**Urinary metabolites in germ-free and Clostridium sporogenes-colonized MCAD knockout and wild-type mice**

Mice lacking medium-chain acyl-CoA dehydrogenase (MCAD) and wild-type controls bred from the same colony were kept germ-free, and were then colonized with Clostridium sporogenes alone for one week. Urine was sampled in both states. MCAD catalyses the first step of mitochondrial β-oxidation of medium-chain acyl-CoAs, and its loss causes MCAD deficiency in humans. C. sporogenes reduces aromatic amino acids to arylpropionic acids, which the host may shorten by β-oxidation and conjugate to glycine.

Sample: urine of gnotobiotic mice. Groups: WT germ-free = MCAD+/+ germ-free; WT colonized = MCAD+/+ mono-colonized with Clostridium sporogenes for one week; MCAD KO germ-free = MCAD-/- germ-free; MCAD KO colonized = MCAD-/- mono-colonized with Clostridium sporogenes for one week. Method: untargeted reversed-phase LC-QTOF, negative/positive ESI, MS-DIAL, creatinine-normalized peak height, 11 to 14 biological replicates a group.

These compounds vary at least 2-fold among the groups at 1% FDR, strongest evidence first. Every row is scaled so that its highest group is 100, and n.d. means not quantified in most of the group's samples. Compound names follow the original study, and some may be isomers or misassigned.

| molecule | WT germ-free | WT colonized | MCAD KO germ-free | MCAD KO colonized |
| --- | --- | --- | --- | --- |
| Hippuric acid | 2 | 100 | 2 | 81 |
| Isocaproylglycine | 3 | 7 | 42 | 100 |
| Capryloylglycine | 7 | 8 | 86 | 100 |
| Trimethylamine N-oxide | 7 | 100 | 7 | 82 |
| 4-Hydroxyhippuric acid | 16 | 100 | 17 | 71 |
| Hexanoylglycine | 21 | 30 | 83 | 100 |
| 4-Hydroxybenzoic acid | 36 | 84 | 37 | 100 |
| Methionine | 35 | 85 | 29 | 100 |
| N-Acetylmethionine | 35 | 39 | 36 | 100 |
| Ferulic acid | 38 | 64 | 100 | 99 |

Hippuric acid, 4-hydroxyhippuric acid and trimethylamine N-oxide are near baseline in germ-free urine and rise after colonization, most strongly in wild-type mice. Capryloylglycine and hexanoylglycine, classic urinary markers of MCAD deficiency, are high in knockout urine whatever the colonization state. Isocaproylglycine is raised in germ-free knockouts and rises further after colonization, which points to bacterial isocaproic acid as an extra source.